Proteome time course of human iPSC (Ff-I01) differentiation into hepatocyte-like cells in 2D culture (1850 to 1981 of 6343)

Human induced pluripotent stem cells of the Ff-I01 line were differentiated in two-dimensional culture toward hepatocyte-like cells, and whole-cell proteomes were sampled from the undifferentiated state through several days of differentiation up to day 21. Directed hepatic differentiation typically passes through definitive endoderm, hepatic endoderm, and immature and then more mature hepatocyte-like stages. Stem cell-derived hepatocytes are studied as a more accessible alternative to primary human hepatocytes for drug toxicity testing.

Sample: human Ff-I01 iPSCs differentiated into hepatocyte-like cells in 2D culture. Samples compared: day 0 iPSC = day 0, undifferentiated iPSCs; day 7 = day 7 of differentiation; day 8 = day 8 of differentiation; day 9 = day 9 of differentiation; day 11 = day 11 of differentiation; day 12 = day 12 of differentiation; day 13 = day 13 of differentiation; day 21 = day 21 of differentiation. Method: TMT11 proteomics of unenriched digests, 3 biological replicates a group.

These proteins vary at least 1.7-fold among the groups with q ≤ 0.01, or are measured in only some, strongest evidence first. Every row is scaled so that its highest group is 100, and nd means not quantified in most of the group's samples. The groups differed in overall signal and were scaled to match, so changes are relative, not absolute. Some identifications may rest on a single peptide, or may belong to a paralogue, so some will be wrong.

| Symbol | Description | day 0 iPSC | day 7 | day 8 | day 9 | day 11 | day 12 | day 13 | day 21 |
| --- | --- | --- | --- | --- | --- | --- | --- | --- | --- |
| BORCS8 | BLOC-1-related complex subunit 8 | 24 | 56 | 61 | 64 | 72 | 82 | 94 | 100 |
| PLP2 | Proteolipid protein 2 | 28 | 100 | 75 | 62 | 26 | 22 | 17 | 35 |
| MTM1 | Myotubularin | 47 | 19 | 25 | 31 | 41 | 67 | 65 | 100 |
| TACO1 | Translational activator of cytochrome c oxidase 1 | 20 | 36 | 38 | 33 | 35 | 41 | 46 | 100 |
| API5 | Apoptosis inhibitor 5 | 94 | 100 | 90 | 80 | 71 | 58 | 52 | 27 |
| SFXN3 | Sideroflexin-3 | 12 | 13 | 14 | 15 | 14 | 21 | 25 | 100 |
| NBEA | Neurobeachin | 100 | 19 | 19 | 18 | 19 | 21 | 22 | 14 |
| ABCE1 | ATP-binding cassette sub-family E member 1 | 100 | 38 | 38 | 39 | 32 | 32 | 28 | 23 |
| SLC39A11 | Zinc transporter ZIP11 | 21 | 44 | 43 | 37 | 42 | 70 | 82 | 100 |
| TSPAN7 | Tetraspanin | 23 | 15 | 19 | 21 | 35 | 57 | 100 | 100 |
| RPA3 | Replication protein A 14 kDa subunit | 100 | 62 | 57 | 66 | 52 | 36 | 32 | 19 |
| TMEM167A | Protein kish-A | 18 | 24 | 22 | 25 | 26 | 31 | 34 | 100 |
| SRFBP1 | Serum response factor-binding protein 1 | 43 | 98 | 100 | 67 | 51 | 45 | 36 | 17 |
| PTDSS2 | Phosphatidylserine synthase 2 | 24 | 96 | 100 | 81 | 80 | 84 | 73 | 49 |
| NAA15 | N-alpha-acetyltransferase 15, NatA auxiliary subunit | 100 | 41 | 43 | 41 | 34 | 34 | 25 | 22 |
| MMTAG2 | Multiple myeloma tumor-associated protein 2 | 32 | 100 | 81 | 66 | 55 | 49 | 50 | 23 |
| IDH3G | Isocitrate dehydrogenase [NAD] subunit gamma, mitochondrial | 24 | 26 | 30 | 30 | 38 | 39 | 46 | 100 |
| VPS37B | Vacuolar protein sorting-associated protein 37B | 45 | 97 | 100 | 85 | 60 | 49 | 40 | 23 |
| YIPF4 | Protein YIPF4 | 20 | 36 | 42 | 29 | 34 | 49 | 63 | 100 |
| AURKA | Aurora kinase A | 100 | 37 | 42 | 46 | 21 | 15 | 13 | 24 |
| COL5A1 | Collagen alpha-1(V) chain | 14 | 34 | 33 | 39 | 65 | 67 | 100 | 48 |
| TRIT1 | tRNA dimethylallyltransferase | 100 | 51 | 64 | 62 | 50 | 37 | 34 | 22 |
| OSCP1 | Protein OSCP1 | 68 | 84 | 90 | 100 | 64 | 56 | 45 | 15 |
| PFN2 | Profilin | 100 | 35 | 34 | 36 | 35 | 32 | 23 | 19 |
| ITGA2 | Integrin alpha-2 | 71 | 36 | 35 | 33 | 25 | 23 | 23 | 100 |
| SPIN1 | Spindlin-1 | 72 | 100 | 91 | 95 | 74 | 52 | 45 | 26 |
| SREBF1 | Sterol regulatory element-binding protein 1 | 19 | 22 | 27 | 22 | 23 | 32 | 45 | 100 |
| RNGTT | mRNA-capping enzyme | 78 | 99 | 100 | 93 | 60 | 49 | 41 | 29 |
| XIRP2 | Xin actin-binding repeat-containing protein 2 | 16 | 50 | 72 | 88 | 91 | 83 | 100 | 57 |
| PPP1R9B | Neurabin-2 | 23 | 51 | 47 | 43 | 56 | 76 | 100 | 90 |
| USP28 | Ubiquitin carboxyl-terminal hydrolase 28 | 100 | 63 | 62 | 53 | 49 | 42 | 38 | 25 |
| RNASEH2C | Ribonuclease H2 subunit C | 100 | 37 | 38 | 38 | 46 | 27 | 27 | 12 |
| PXDN | Peroxidasin homolog | 19 | 40 | 58 | 81 | 88 | 89 | 100 | 22 |
| DNAJC6 | Auxilin | 21 | 71 | 87 | 90 | 100 | 94 | 80 | 33 |
| NFATC2IP | NFATC2-interacting protein | 100 | 57 | 54 | 41 | 32 | 23 | 22 | 20 |
| DMXL2 | DmX-like protein 2 | 5 | 4 | 6 | 5 | 5 | 8 | 9 | 100 |
| NUDT3 | Diphosphoinositol polyphosphate phosphohydrolase 1 | 100 | 31 | 26 | 30 | 27 | 25 | 31 | 15 |
| CAND2 | Cullin-associated NEDD8-dissociated protein 2 | 100 | 46 | 45 | 42 | 31 | 20 | 18 | 18 |
| PALD1 | Paladin | 98 | 39 | 61 | 100 | 90 | 63 | 46 | 19 |
| SARAF | Store-operated calcium entry-associated regulatory factor | 17 | 100 | 94 | 74 | 48 | 52 | 42 | 72 |
| DYNC2I2 | Cytoplasmic dynein 2 intermediate chain 2 | 100 | 55 | 52 | 57 | 47 | 39 | 35 | 17 |
| DAXX | Death domain-associated protein 6 | 100 | 97 | 82 | 71 | 65 | 46 | 36 | 26 |
| SSNA1 | Microtubule nucleation factor SSNA1 | 100 | 36 | 30 | 30 | 28 | 22 | 21 | 29 |
| ENPP4 | Bis(5'-adenosyl)-triphosphatase ENPP4 | 18 | 65 | 81 | 100 | 92 | 77 | 78 | 59 |
| ANKRD40 | Ankyrin repeat domain-containing protein 40 | 92 | 100 | 81 | 91 | 84 | 71 | 67 | 23 |
| KLHDC8B | Kelch domain-containing protein 8B | 22 | 65 | 65 | 70 | 73 | 81 | 100 | 45 |
| PRSS23 | Serine protease 23 | 8 | 37 | 34 | 48 | 52 | 44 | 42 | 100 |
| UGT3A2 | UDP-glucuronosyltransferase 3A2 | 17 | 39 | 46 | 62 | 57 | 37 | 29 | 100 |
| SMC5 | Structural maintenance of chromosomes protein 5 | 58 | 100 | 95 | 92 | 69 | 63 | 36 | 19 |
| TRMT5 | tRNA (guanine(37)-N(1))-methyltransferase | 100 | 76 | 71 | 65 | 54 | 46 | 41 | 28 |
| FBLIM1 | Filamin-binding LIM protein 1 | 100 | 99 | 76 | 59 | 31 | 26 | 22 | 93 |
| SMPDL3B | Acid sphingomyelinase-like phosphodiesterase 3b | 100 | 26 | 24 | 26 | 25 | 19 | 18 | 47 |
| SLC4A2 | Anion exchange protein 2 | 15 | 39 | 36 | 27 | 24 | 25 | 31 | 100 |
| SLC12A9 | Solute carrier family 12 member 9 | 21 | 35 | 45 | 39 | 51 | 77 | 100 | 54 |
| FAM117B | Protein FAM117B | 100 | 61 | 43 | 45 | 29 | 20 | 18 | 9 |
| SETMAR | Histone-lysine N-methyltransferase SETMAR | 100 | 56 | 45 | 50 | 48 | 36 | 34 | 20 |
| MGME1 | Mitochondrial genome maintenance exonuclease 1 | 100 | 59 | 49 | 42 | 35 | 26 | 30 | 48 |
| ATP2B1 | Plasma membrane calcium-transporting ATPase 1 | 23 | 60 | 60 | 64 | 67 | 80 | 100 | 69 |
| TRADD | Tumor necrosis factor receptor type 1-associated DEATH domain protein | 13 | 29 | 33 | 27 | 29 | 38 | 33 | 100 |
| SUPT7L | STAGA complex 65 subunit gamma | 55 | 100 | 94 | 86 | 71 | 60 | 63 | 28 |
| PTGES3 | Prostaglandin E synthase 3 | 100 | 53 | 49 | 46 | 36 | 31 | 26 | 21 |
| GLMN | Glomulin | 100 | 32 | 34 | 40 | 34 | 29 | 25 | 19 |
| NUDT15 | Nucleotide triphosphate diphosphatase NUDT15 | 100 | 63 | 53 | 47 | 32 | 24 | 18 | 20 |
| DPYSL5 | Dihydropyrimidinase-related protein 5 | 100 | 33 | 38 | 43 | 36 | 36 | 20 | 18 |
| PBX2 | Pre-B-cell leukemia transcription factor 2 | 65 | 100 | 85 | 86 | 66 | 51 | 43 | 27 |
| MTA3 | Metastasis-associated protein MTA3 | 76 | 100 | 79 | 65 | 52 | 40 | 37 | 28 |
| HNRNPAB | Heterogeneous nuclear ribonucleoprotein A/B | 65 | 100 | 95 | 88 | 84 | 63 | 59 | 23 |
| NUDCD1 | NudC domain-containing protein 1 | 100 | 37 | 32 | 34 | 29 | 26 | 24 | 22 |
| CIB1 | Calcium and integrin-binding protein 1 | 17 | 61 | 56 | 51 | 60 | 66 | 97 | 100 |
| VCL | Vinculin | 100 | 35 | 27 | 31 | 18 | 17 | 17 | 26 |
| ZSWIM9 | Uncharacterized protein ZSWIM9 | 85 | 82 | 99 | 100 | 58 | 43 | 23 | 5 |
| NRD1 | Nardilysin | 100 | 22 | 23 | 25 | 22 | 23 | 23 | 49 |
| SH3RF2 | E3 ubiquitin-protein ligase SH3RF2 | 14 | 22 | 31 | 65 | 100 | 86 | 57 | 87 |
| FAM107B | Protein FAM107B | 33 | 17 | 21 | 44 | 61 | 75 | 95 | 100 |
| MMP14 | Matrix metalloproteinase-14 | 23 | 47 | 47 | 51 | 74 | 96 | 100 | 100 |
| ADNP2 | Activity-dependent neuroprotector homeobox protein 2 | 100 | 84 | 63 | 60 | 53 | 38 | 30 | 22 |
| CEP41 | Centrosomal protein of 41 kDa | 100 | 48 | 39 | 41 | 40 | 32 | 28 | 22 |
| TMC4 | Voltage-gated chloride channel TMC4 | 14 | 22 | 19 | 21 | 40 | 50 | 57 | 100 |
| PRMT1 | Protein arginine N-methyltransferase 1 | 100 | 22 | 16 | 22 | 24 | 20 | 19 | 21 |
| TBC1D15 | TBC1 domain family member 15 | 100 | 24 | 27 | 32 | 29 | 27 | 26 | 30 |
| ACTL6A | Actin-like protein 6A | 100 | 88 | 82 | 75 | 67 | 53 | 52 | 26 |
| PTMA | Prothymosin alpha | 100 | 55 | 40 | 43 | 41 | 30 | 25 | 11 |
| TNFAIP2 | Tumor necrosis factor alpha-induced protein 2 | 16 | 18 | 17 | 15 | 10 | 10 | 10 | 100 |
| SDHA | Succinate dehydrogenase [ubiquinone] flavoprotein subunit, mitochondrial | 33 | 23 | 26 | 24 | 31 | 39 | 54 | 100 |
| MTR | Methionine synthase | 100 | 25 | 28 | 32 | 27 | 27 | 23 | 26 |
| GTF3C4 | General transcription factor 3C polypeptide 4 | 85 | 100 | 83 | 83 | 68 | 52 | 46 | 23 |
| PPT1 | Palmitoyl-protein thioesterase 1 | 62 | 76 | 72 | 100 | 98 | 79 | 73 | 18 |
| IQCB1 | IQ calmodulin-binding motif-containing protein 1 | 100 | 37 | 43 | 40 | 33 | 35 | 24 | 14 |
| WARS1 | Tryptophan--tRNA ligase, cytoplasmic | 76 | 100 | 82 | 74 | 38 | 29 | 23 | 24 |
| NOSIP | Nitric oxide synthase-interacting protein | 100 | 79 | 62 | 56 | 46 | 34 | 34 | 27 |
| CTDSPL2 | CTD small phosphatase-like protein 2 | 99 | 100 | 86 | 79 | 84 | 64 | 55 | 24 |
| NHS | Actin remodeling regulator NHS | 44 | 23 | 22 | 24 | 44 | 70 | 100 | 67 |
| GTF2I | General transcription factor II-I | 100 | 59 | 53 | 56 | 48 | 46 | 38 | 26 |
| MND1 | Meiotic nuclear division protein 1 homolog | 100 | 55 | 66 | 67 | 43 | 22 | 23 | 22 |
| KDELR1 | ER lumen protein-retaining receptor 1 | 22 | 30 | 28 | 32 | 40 | 42 | 45 | 100 |
| PNISR | Arginine/serine-rich protein PNISR | 100 | 91 | 76 | 93 | 65 | 49 | 45 | 25 |
| GCHFR | GTP cyclohydrolase 1 feedback regulatory protein | 12 | 17 | 18 | 38 | 43 | 46 | 53 | 100 |
| PBK | Lymphokine-activated killer T-cell-originated protein kinase | 100 | 21 | 26 | 30 | 26 | 18 | 17 | 14 |
| GOLPH3 | Golgi phosphoprotein 3 | 39 | 31 | 33 | 41 | 53 | 68 | 88 | 100 |
| STX7 | Syntaxin-7 | 23 | 36 | 39 | 43 | 52 | 66 | 81 | 100 |
| TTI1 | TELO2-interacting protein 1 homolog | 100 | 35 | 37 | 34 | 33 | 27 | 25 | 19 |
| GOPC | Golgi-associated PDZ and coiled-coil motif-containing protein | 23 | 42 | 43 | 43 | 40 | 50 | 64 | 100 |
| ABCB8 | Mitochondrial potassium channel ATP-binding subunit | 17 | 33 | 37 | 27 | 37 | 50 | 64 | 100 |
| NDRG2 | Protein NDRG2 | 63 | 14 | 18 | 39 | 75 | 72 | 100 | 63 |
| UBE4A | Ubiquitin conjugation factor E4 A | 31 | 34 | 38 | 46 | 56 | 63 | 76 | 100 |
| STT3B | Dolichyl-diphosphooligosaccharide--protein glycosyltransferase subunit STT3B | 23 | 100 | 95 | 75 | 86 | 81 | 81 | 100 |
| XPOT | Exportin-T | 100 | 32 | 31 | 31 | 24 | 26 | 24 | 17 |
| IMPDH2 | Inosine-5'-monophosphate dehydrogenase 2 | 100 | 45 | 40 | 39 | 33 | 31 | 25 | 24 |
| ARHGEF26 | Rho guanine nucleotide exchange factor 26 | 19 | 12 | 11 | 11 | 9 | 12 | 20 | 100 |
| ZNF280C | Zinc finger protein 280C | 80 | 100 | 84 | 91 | 87 | 72 | 53 | 21 |
| DERL2 | Derlin-2 | 20 | 79 | 87 | 67 | 62 | 87 | 82 | 100 |
| SNX4 | Sorting nexin-4 | 42 | 31 | 38 | 47 | 67 | 84 | 98 | 100 |
| ARFGEF1 | Brefeldin A-inhibited guanine nucleotide-exchange protein 1 | 100 | 28 | 37 | 40 | 62 | 70 | 80 | 96 |
| SERPINI1 | Neuroserpin | 9 | 100 | 96 | 64 | 26 | 51 | 96 | 49 |
| TOM1L2 | TOM1-like protein 2 | 30 | 37 | 47 | 56 | 58 | 64 | 75 | 100 |
| TLK1 | Serine/threonine-protein kinase tousled-like 1 | 100 | 58 | 59 | 56 | 49 | 40 | 34 | 23 |
| HLTF | Helicase-like transcription factor | 100 | 70 | 74 | 57 | 51 | 48 | 42 | 24 |
| CHD4 | Chromodomain-helicase-DNA-binding protein 4 | 50 | 100 | 89 | 91 | 76 | 64 | 46 | 27 |
| H1-4 | Histone H1.4 | 30 | 64 | 100 | 73 | 80 | 69 | 34 | 9 |
| POLB | DNA polymerase beta | 56 | 93 | 100 | 96 | 72 | 56 | 48 | 27 |
| ACVR1 | Activin receptor type-1 | 21 | 35 | 32 | 29 | 50 | 74 | 100 | 32 |
| EYA3 | Protein phosphatase EYA3 | 100 | 75 | 61 | 62 | 48 | 33 | 34 | 20 |
| PHC1 | Polyhomeotic-like protein 1 | 100 | 50 | 44 | 39 | 33 | 32 | 25 | 12 |
| HDGFL3 | Hepatoma-derived growth factor-related protein 3 | 53 | 79 | 87 | 100 | 76 | 64 | 55 | 24 |
| PYGB | Glycogen phosphorylase, brain form | 26 | 20 | 23 | 37 | 63 | 65 | 67 | 100 |
| CISD1 | CDGSH iron-sulfur domain-containing protein 1 | 20 | 31 | 40 | 41 | 59 | 76 | 86 | 100 |
| CTSL | Procathepsin L | 18 | 56 | 75 | 96 | 78 | 66 | 76 | 100 |
| SLC39A8 | Metal cation symporter ZIP8 | 11 | 99 | 85 | 100 | 47 | 36 | 39 | 63 |
| MITD1 | MIT domain-containing protein 1 | 100 | 77 | 77 | 82 | 54 | 46 | 42 | 25 |
| PTGFRN | Prostaglandin F2 receptor negative regulator | 32 | 33 | 41 | 46 | 68 | 94 | 100 | 24 |
| TBC1D23 | TBC1 domain family member 23 | 46 | 28 | 32 | 35 | 44 | 59 | 64 | 100 |
| CCDC47 | PAT complex subunit CCDC47 | 19 | 43 | 52 | 38 | 45 | 61 | 72 | 100 |